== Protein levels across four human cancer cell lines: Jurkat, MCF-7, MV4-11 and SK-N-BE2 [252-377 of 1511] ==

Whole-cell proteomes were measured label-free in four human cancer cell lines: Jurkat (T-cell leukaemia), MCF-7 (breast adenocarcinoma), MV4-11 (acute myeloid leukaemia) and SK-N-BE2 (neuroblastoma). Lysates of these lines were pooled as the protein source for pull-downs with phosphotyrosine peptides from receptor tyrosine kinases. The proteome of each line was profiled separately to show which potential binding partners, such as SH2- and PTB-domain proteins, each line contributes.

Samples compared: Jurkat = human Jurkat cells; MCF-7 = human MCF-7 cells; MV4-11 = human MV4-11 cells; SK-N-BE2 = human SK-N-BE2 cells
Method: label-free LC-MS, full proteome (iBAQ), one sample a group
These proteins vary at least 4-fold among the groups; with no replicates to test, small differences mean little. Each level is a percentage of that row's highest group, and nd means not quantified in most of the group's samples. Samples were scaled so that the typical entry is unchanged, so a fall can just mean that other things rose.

GCA (Grancalcin) [P28676]: Jurkat = 12, MCF-7 = 100, MV4-11 = 50, SK-N-BE2 = nd; CHMP1B (Charged multivesicular body protein 1b) [Q7LBR1]: Jurkat = 48, MCF-7 = 100, MV4-11 = 41, SK-N-BE2 = 15; HTATIP2 (Protein HTATIP2) [Q9BUP3]: Jurkat = 100, MCF-7 = 11, MV4-11 = 16, SK-N-BE2 = 29; NDUFA7 (NADH dehydrogenase [ubiquinone] 1 alpha subcomplex subunit 7) [O95182]: Jurkat = 9, MCF-7 = 13, MV4-11 = 100, SK-N-BE2 = 60; SFXN3 (Sideroflexin-3) [Q9BWM7]: Jurkat = 13, MCF-7 = 11, MV4-11 = 100, SK-N-BE2 = 51; CHCHD3 (MICOS complex subunit MIC19) [Q9NX63]: Jurkat = 27, MCF-7 = 14, MV4-11 = 100, SK-N-BE2 = 98; SELENOH (Selenoprotein H) [Q8IZQ5]: Jurkat = 37, MCF-7 = 100, MV4-11 = 32, SK-N-BE2 = 12; FERMT3 (Fermitin family homolog 3) [Q86UX7]: Jurkat = 65, MCF-7 = <1, MV4-11 = 100, SK-N-BE2 = 11; NDUFS5 (NADH dehydrogenase [ubiquinone] iron-sulfur protein 5) [O43920]: Jurkat = 11, MCF-7 = 13, MV4-11 = 100, SK-N-BE2 = 59; PGM1 (Phosphoglucomutase-1) [P36871]: Jurkat = 100, MCF-7 = 33, MV4-11 = 11, SK-N-BE2 = 15; ARL8B (ADP-ribosylation factor-like protein 8B) [Q9NVJ2]: Jurkat = 30, MCF-7 = 44, MV4-11 = 100, SK-N-BE2 = 25; NDUFS1 (NADH-ubiquinone oxidoreductase 75 kDa subunit, mitochondrial) [P28331]: Jurkat = 17, MCF-7 = 30, MV4-11 = 100, SK-N-BE2 = 87; OSGEP (tRNA N6-adenosine threonylcarbamoyltransferase) [Q9NPF4]: Jurkat = 59, MCF-7 = 19, MV4-11 = 100, SK-N-BE2 = 16; ZAP70 (Tyrosine-protein kinase ZAP-70) [P43403]: Jurkat = 100, MCF-7 = 30, MV4-11 = 16, SK-N-BE2 = 6; SLC25A13 (Electrogenic aspartate/glutamate antiporter SLC25A13, mitochondrial) [Q9UJS0]: Jurkat = 5, MCF-7 = 35, MV4-11 = 35, SK-N-BE2 = 100; CBR3 (Carbonyl reductase [NADPH] 3) [O75828]: Jurkat = 4, MCF-7 = 100, MV4-11 = 37, SK-N-BE2 = 53; DYNLRB1/DYNLRB2 (Dynein light chain roadblock-type 1) [Q9NP97]: Jurkat = 31, MCF-7 = 100, MV4-11 = 24, SK-N-BE2 = 65; PTPRC (Receptor-type tyrosine-protein phosphatase C) [P08575]: Jurkat = 100, MCF-7 = 1, MV4-11 = 19, SK-N-BE2 = <1; IGF2BP3 (Insulin-like growth factor 2 mRNA-binding protein 3) [O00425]: Jurkat = 52, MCF-7 = 5, MV4-11 = 14, SK-N-BE2 = 100.
MTAP (S-methyl-5'-thioadenosine phosphorylase) [Q13126]: Jurkat = <1, MCF-7 = <1, MV4-11 = 100, SK-N-BE2 = 42; GLUL (Glutamine synthetase) [P15104]: Jurkat = 100, MCF-7 = 9, MV4-11 = 23, SK-N-BE2 = 48; TYMS (Thymidylate synthase) [P04818]: Jurkat = 100, MCF-7 = 10, MV4-11 = 22, SK-N-BE2 = 9; MGST1 (Microsomal glutathione S-transferase 1) [P10620]: Jurkat = 20, MCF-7 = 100, MV4-11 = 13, SK-N-BE2 = 7; SRSF11 (Serine/arginine-rich splicing factor 11) [Q05519]: Jurkat = 59, MCF-7 = 27, MV4-11 = 100, SK-N-BE2 = 23; MRPL15 (Large ribosomal subunit protein uL15m) [Q9P015]: Jurkat = 20, MCF-7 = 56, MV4-11 = 100, SK-N-BE2 = 62; GNPNAT1 (Glucosamine 6-phosphate N-acetyltransferase) [Q96EK6]: Jurkat = 36, MCF-7 = 100, MV4-11 = 15, SK-N-BE2 = 34; SLC25A1 (Tricarboxylate transport protein, mitochondrial) [P53007]: Jurkat = 20, MCF-7 = 37, MV4-11 = 100, SK-N-BE2 = 49; PTRH2 (Peptidyl-tRNA hydrolase 2, mitochondrial) [Q9Y3E5]: Jurkat = 29, MCF-7 = 100, MV4-11 = 26, SK-N-BE2 = 5; SLC44A1 (Choline transporter-like protein 1) [Q8WWI5]: Jurkat = 8, MCF-7 = 19, MV4-11 = 100, SK-N-BE2 = 2; ADIRF (Adipogenesis regulatory factor) [Q15847]: Jurkat = nd, MCF-7 = 100, MV4-11 = 5, SK-N-BE2 = nd; BASP1 (Brain acid soluble protein 1) [P80723]: Jurkat = 9, MCF-7 = 42, MV4-11 = 26, SK-N-BE2 = 100; FERMT2 (Fermitin family homolog 2) [Q96AC1]: Jurkat = 19, MCF-7 = 15, MV4-11 = 4, SK-N-BE2 = 100; NDUFB9 (NADH dehydrogenase [ubiquinone] 1 beta subcomplex subunit 9) [Q9Y6M9]: Jurkat = 13, MCF-7 = 23, MV4-11 = 100, SK-N-BE2 = 73; CORO1B (Coronin-1B) [Q9BR76]: Jurkat = 14, MCF-7 = 100, MV4-11 = 72, SK-N-BE2 = 32; TPD52L1 (Tumor protein D53) [Q16890]: Jurkat = nd, MCF-7 = 100, MV4-11 = <1, SK-N-BE2 = nd; ELMO1 (Engulfment and cell motility protein 1) [Q92556]: Jurkat = 100, MCF-7 = 18, MV4-11 = 35, SK-N-BE2 = 8; PUS7 (Pseudouridylate synthase 7 homolog) [Q96PZ0]: Jurkat = 17, MCF-7 = 100, MV4-11 = 33, SK-N-BE2 = 72; MCCC2 (Methylcrotonoyl-CoA carboxylase beta chain, mitochondrial) [Q9HCC0]: Jurkat = 15, MCF-7 = 100, MV4-11 = 55, SK-N-BE2 = 34.
ALDH16A1 (Aldehyde dehydrogenase family 16 member A1) [Q8IZ83]: Jurkat = 29, MCF-7 = 26, MV4-11 = 100, SK-N-BE2 = 17; BAG3 (BAG family molecular chaperone regulator 3) [O95817]: Jurkat = 5, MCF-7 = 100, MV4-11 = 1, SK-N-BE2 = 5; CHMP4A (Charged multivesicular body protein 4a) [Q9BY43]: Jurkat = 18, MCF-7 = 100, MV4-11 = 23, SK-N-BE2 = 68; BDH2 (Dehydrogenase/reductase SDR family member 6) [Q9BUT1]: Jurkat = 100, MCF-7 = 30, MV4-11 = 3, SK-N-BE2 = 59; NDUFB3 (NADH dehydrogenase [ubiquinone] 1 beta subcomplex subunit 3) [O43676]: Jurkat = 8, MCF-7 = 7, MV4-11 = 100, SK-N-BE2 = 41; ARL3 (ADP-ribosylation factor-like protein 3) [P36405]: Jurkat = 53, MCF-7 = 100, MV4-11 = 4, SK-N-BE2 = 89; UQCRFS1/UQCRFS1P1 (Cytochrome b-c1 complex subunit Rieske, mitochondrial) [P47985]: Jurkat = 23, MCF-7 = 38, MV4-11 = 100, SK-N-BE2 = 66; PHYHIPL (Phytanoyl-CoA hydroxylase-interacting protein-like) [Q96FC7]: Jurkat = 5, MCF-7 = 9, MV4-11 = nd, SK-N-BE2 = 100; NAPRT (Nicotinate phosphoribosyltransferase) [Q6XQN6]: Jurkat = 8, MCF-7 = nd, MV4-11 = 100, SK-N-BE2 = 10; ELAVL4 (ELAV-like protein 4) [P26378]: Jurkat = nd, MCF-7 = 10, MV4-11 = <1, SK-N-BE2 = 100; DOCK2 (Dedicator of cytokinesis protein 2) [Q92608]: Jurkat = 100, MCF-7 = <1, MV4-11 = 38, SK-N-BE2 = 2; GRAP2 (GRB2-related adapter protein 2) [O75791]: Jurkat = 100, MCF-7 = 3, MV4-11 = nd, SK-N-BE2 = <1; MACROD1 (ADP-ribose glycohydrolase MACROD1) [Q9BQ69]: Jurkat = 65, MCF-7 = 100, MV4-11 = 15, SK-N-BE2 = 93; CALD1 (Caldesmon) [Q05682]: Jurkat = 18, MCF-7 = 6, MV4-11 = nd, SK-N-BE2 = 100; FKBP10 (Peptidyl-prolyl cis-trans isomerase FKBP10) [Q96AY3]: Jurkat = 3, MCF-7 = 47, MV4-11 = <1, SK-N-BE2 = 100; LGALS3 (Galectin-3) [P17931]: Jurkat = nd, MCF-7 = 100, MV4-11 = nd, SK-N-BE2 = <1; HVCN1 (Voltage-gated hydrogen channel 1) [Q96D96]: Jurkat = 28, MCF-7 = nd, MV4-11 = 100, SK-N-BE2 = 1; LLPH (Protein LLP homolog) [Q9BRT6]: Jurkat = 33, MCF-7 = 100, MV4-11 = 34, SK-N-BE2 = 22; RB1 (Retinoblastoma-associated protein) [P06400]: Jurkat = 100, MCF-7 = 10, MV4-11 = 20, SK-N-BE2 = 23.
DCX (Neuronal migration protein doublecortin) [O43602]: Jurkat = 2, MCF-7 = 5, MV4-11 = nd, SK-N-BE2 = 100; SCRN1 (Secernin-1) [Q12765]: Jurkat = 30, MCF-7 = 86, MV4-11 = 9, SK-N-BE2 = 100; TRAM1 (Translocating chain-associated membrane protein 1) [Q15629]: Jurkat = 39, MCF-7 = 14, MV4-11 = 100, SK-N-BE2 = 16; ERMP1 (Endoplasmic reticulum metallopeptidase 1) [Q7Z2K6]: Jurkat = 6, MCF-7 = 39, MV4-11 = 100, SK-N-BE2 = 3; IPO9 (Importin-9) [Q96P70]: Jurkat = 32, MCF-7 = 30, MV4-11 = 21, SK-N-BE2 = 100; ATP1B1 (Sodium/potassium-transporting ATPase subunit beta-1) [P05026]: Jurkat = 18, MCF-7 = 100, MV4-11 = 2, SK-N-BE2 = 90; ACSL4 (Long-chain-fatty-acid--CoA ligase 4) [O60488]: Jurkat = 53, MCF-7 = 7, MV4-11 = 100, SK-N-BE2 = 46; CD44 (CD44 antigen) [P16070]: Jurkat = nd, MCF-7 = 4, MV4-11 = 100, SK-N-BE2 = 21; COX7A2 (Cytochrome c oxidase subunit 7A2, mitochondrial) [P14406]: Jurkat = 12, MCF-7 = 15, MV4-11 = 100, SK-N-BE2 = 92; TMOD3 (Tropomodulin-3) [Q9NYL9]: Jurkat = 71, MCF-7 = 100, MV4-11 = 62, SK-N-BE2 = 24; PPP3CA (Protein phosphatase 3 catalytic subunit alpha) [Q08209]: Jurkat = 22, MCF-7 = 68, MV4-11 = 100, SK-N-BE2 = 95; DCTPP1 (dCTP pyrophosphatase 1) [Q9H773]: Jurkat = 55, MCF-7 = 100, MV4-11 = 23, SK-N-BE2 = 56; SATB1 (DNA-binding protein SATB1) [Q01826]: Jurkat = 29, MCF-7 = 35, MV4-11 = 100, SK-N-BE2 = 16; OTUB1 (Ubiquitin thioesterase OTUB1) [Q96FW1]: Jurkat = <1, MCF-7 = 100, MV4-11 = 71, SK-N-BE2 = 66; PURA (Transcriptional activator protein Pur-alpha) [Q00577]: Jurkat = 47, MCF-7 = 100, MV4-11 = 52, SK-N-BE2 = 7; HSF1 (Heat shock factor protein 1) [Q00613]: Jurkat = 18, MCF-7 = 75, MV4-11 = 19, SK-N-BE2 = 100; PFDN4 (Prefoldin subunit 4) [Q9NQP4]: Jurkat = 25, MCF-7 = 100, MV4-11 = 9, SK-N-BE2 = 46; PLD3 (5'-3' exonuclease PLD3) [Q8IV08]: Jurkat = 6, MCF-7 = 31, MV4-11 = 100, SK-N-BE2 = 75; ADK (Adenosine kinase) [P55263]: Jurkat = 19, MCF-7 = 64, MV4-11 = 46, SK-N-BE2 = 100.
PSMB8 (Proteasome subunit beta type-8) [P28062]: Jurkat = 100, MCF-7 = 15, MV4-11 = 68, SK-N-BE2 = 11; SEPTIN1 (Septin) [J3KNL2]: Jurkat = 100, MCF-7 = nd, MV4-11 = 15, SK-N-BE2 = 3; NDUFA12 (NADH dehydrogenase [ubiquinone] 1 alpha subcomplex subunit 12) [Q9UI09]: Jurkat = 10, MCF-7 = 12, MV4-11 = 100, SK-N-BE2 = 74; TK1 (Thymidine kinase, cytosolic) [P04183]: Jurkat = 27, MCF-7 = 100, MV4-11 = 25, SK-N-BE2 = 20; ARHGAP4 (Rho GTPase-activating protein 4) [P98171]: Jurkat = 24, MCF-7 = 2, MV4-11 = 100, SK-N-BE2 = 32; PCYT2 (Ethanolamine-phosphate cytidylyltransferase) [Q99447]: Jurkat = 33, MCF-7 = 100, MV4-11 = 32, SK-N-BE2 = 21; SCIN (Scinderin) [Q9Y6U3]: Jurkat = 17, MCF-7 = 100, MV4-11 = <1, SK-N-BE2 = <1; BIN2 (Bridging integrator 2) [Q9UBW5]: Jurkat = 56, MCF-7 = 1, MV4-11 = 100, SK-N-BE2 = 9; UQCRB (Cytochrome b-c1 complex subunit 7) [P14927]: Jurkat = 16, MCF-7 = 14, MV4-11 = 100, SK-N-BE2 = 68; ISYNA1 (Inositol-3-phosphate synthase 1) [Q9NPH2]: Jurkat = 3, MCF-7 = 89, MV4-11 = 23, SK-N-BE2 = 100; SEC63 (Translocation protein SEC63 homolog) [Q9UGP8]: Jurkat = 16, MCF-7 = 13, MV4-11 = 60, SK-N-BE2 = 100; CDK6 (Cyclin-dependent kinase 6) [Q00534]: Jurkat = 100, MCF-7 = 12, MV4-11 = 80, SK-N-BE2 = 16; SLC16A3 (Monocarboxylate transporter 4) [O15427]: Jurkat = 3, MCF-7 = 5, MV4-11 = 100, SK-N-BE2 = <1; NRBP1 (Nuclear receptor-binding protein) [Q9UHY1]: Jurkat = 26, MCF-7 = 100, MV4-11 = 24, SK-N-BE2 = 27; RHOG (Rho-related GTP-binding protein RhoG) [P84095]: Jurkat = 100, MCF-7 = 15, MV4-11 = 92, SK-N-BE2 = 19; NDUFB1 (NADH dehydrogenase [ubiquinone] 1 beta subcomplex subunit 1) [O75438]: Jurkat = 13, MCF-7 = 33, MV4-11 = 100, SK-N-BE2 = 42; NUCB2 (Nucleobindin-2) [P80303]: Jurkat = 47, MCF-7 = 19, MV4-11 = 100, SK-N-BE2 = 38; ATP6V1G1 (V-type proton ATPase subunit G 1) [O75348]: Jurkat = 100, MCF-7 = 23, MV4-11 = 39, SK-N-BE2 = 39; L1CAM (Neural cell adhesion molecule L1) [P32004]: Jurkat = 1, MCF-7 = 15, MV4-11 = nd, SK-N-BE2 = 100.
TSFM (Elongation factor Ts, mitochondrial) [P43897]: Jurkat = 19, MCF-7 = 100, MV4-11 = 37, SK-N-BE2 = 39; ENAH (Protein enabled homolog) [Q8N8S7]: Jurkat = 5, MCF-7 = 26, MV4-11 = <1, SK-N-BE2 = 100; MDK (Midkine) [P21741]: Jurkat = <1, MCF-7 = 100, MV4-11 = nd, SK-N-BE2 = 18; UGDH (UDP-glucose 6-dehydrogenase) [O60701]: Jurkat = 17, MCF-7 = 100, MV4-11 = 9, SK-N-BE2 = 61; ARHGAP45 (Rho GTPase-activating protein 45) [Q92619]: Jurkat = 51, MCF-7 = <1, MV4-11 = 100, SK-N-BE2 = 9; CBS (Cystathionine beta-synthase) [P35520]: Jurkat = 10, MCF-7 = 100, MV4-11 = 43, SK-N-BE2 = 91; ALDH1L2 (Mitochondrial 10-formyltetrahydrofolate dehydrogenase) [Q3SY69]: Jurkat = <1, MCF-7 = <1, MV4-11 = 100, SK-N-BE2 = 8; SNRNP27 (U4/U6.U5 small nuclear ribonucleoprotein 27 kDa protein) [Q8WVK2]: Jurkat = 35, MCF-7 = 100, MV4-11 = 22, SK-N-BE2 = 42; LCK (Tyrosine-protein kinase Lck) [P06239]: Jurkat = 100, MCF-7 = 10, MV4-11 = 92, SK-N-BE2 = 33; VAMP5 (Vesicle-associated membrane protein 5) [O95183]: Jurkat = 37, MCF-7 = 16, MV4-11 = 100, SK-N-BE2 = 12; TACSTD2 (Tumor-associated calcium signal transducer 2) [P09758]: Jurkat = <1, MCF-7 = 100, MV4-11 = nd, SK-N-BE2 = nd; NDUFB7 (NADH dehydrogenase [ubiquinone] 1 beta subcomplex subunit 7) [P17568]: Jurkat = 10, MCF-7 = 12, MV4-11 = 100, SK-N-BE2 = 47; MYO1F (Unconventional myosin-If) [O00160]: Jurkat = 2, MCF-7 = <1, MV4-11 = 100, SK-N-BE2 = 1; HAGH (Hydroxyacylglutathione hydrolase, mitochondrial) [Q16775]: Jurkat = 100, MCF-7 = 15, MV4-11 = 35, SK-N-BE2 = 48; PYCR3 (Pyrroline-5-carboxylate reductase 3) [Q53H96]: Jurkat = 31, MCF-7 = 91, MV4-11 = 100, SK-N-BE2 = 20; RPA3 (Replication protein A 14 kDa subunit) [P35244]: Jurkat = 60, MCF-7 = 100, MV4-11 = 2, SK-N-BE2 = 89; SCCPDH (Saccharopine dehydrogenase-like oxidoreductase) [Q8NBX0]: Jurkat = 100, MCF-7 = 6, MV4-11 = 47, SK-N-BE2 = 42; CAMK4 (Calcium/calmodulin-dependent protein kinase type IV) [Q16566]: Jurkat = 47, MCF-7 = 13, MV4-11 = 14, SK-N-BE2 = 100; PSMG1 (Proteasome assembly chaperone 1) [O95456]: Jurkat = 52, MCF-7 = 54, MV4-11 = 100, SK-N-BE2 = 14.
CHID1 (Chitinase domain-containing protein 1) [Q9BWS9]: Jurkat = 40, MCF-7 = 11, MV4-11 = 100, SK-N-BE2 = 27; MYL1 (Myosin light chain 1/3, skeletal muscle isoform) [P05976]: Jurkat = 100, MCF-7 = 45, MV4-11 = 80, SK-N-BE2 = 23; GFPT1 (Glutamine--fructose-6-phosphate aminotransferase [isomerizing] 1) [Q06210]: Jurkat = 70, MCF-7 = 100, MV4-11 = 40, SK-N-BE2 = 23; LZTFL1 (Leucine zipper transcription factor-like protein 1) [Q9NQ48]: Jurkat = 100, MCF-7 = 37, MV4-11 = 75, SK-N-BE2 = 13; RAB27A (Ras-related protein Rab-27A) [P51159]: Jurkat = 7, MCF-7 = 20, MV4-11 = 100, SK-N-BE2 = 3; LCP2 (Lymphocyte cytosolic protein 2) [Q13094]: Jurkat = 100, MCF-7 = 12, MV4-11 = 67, SK-N-BE2 = 16; RNASE2 (Non-secretory ribonuclease) [P10153]: Jurkat = 8, MCF-7 = nd, MV4-11 = 100, SK-N-BE2 = nd; APBB1IP (Amyloid beta A4 precursor protein-binding family B member 1-interacting protein) [Q7Z5R6]: Jurkat = 100, MCF-7 = 2, MV4-11 = 56, SK-N-BE2 = 2; MYO1C (Unconventional myosin-Ic) [O00159]: Jurkat = 3, MCF-7 = 100, MV4-11 = 16, SK-N-BE2 = 12; CD3E (T-cell surface glycoprotein CD3 epsilon chain) [P07766]: Jurkat = 100, MCF-7 = nd, MV4-11 = 3, SK-N-BE2 = nd; PSMB10 (Proteasome subunit beta type-10) [P40306]: Jurkat = 60, MCF-7 = 1, MV4-11 = 100, SK-N-BE2 = 20; GNG2 (Guanine nucleotide-binding protein G(I)/G(S)/G(O) subunit gamma-2) [P59768]: Jurkat = 100, MCF-7 = <1, MV4-11 = nd, SK-N-BE2 = 48.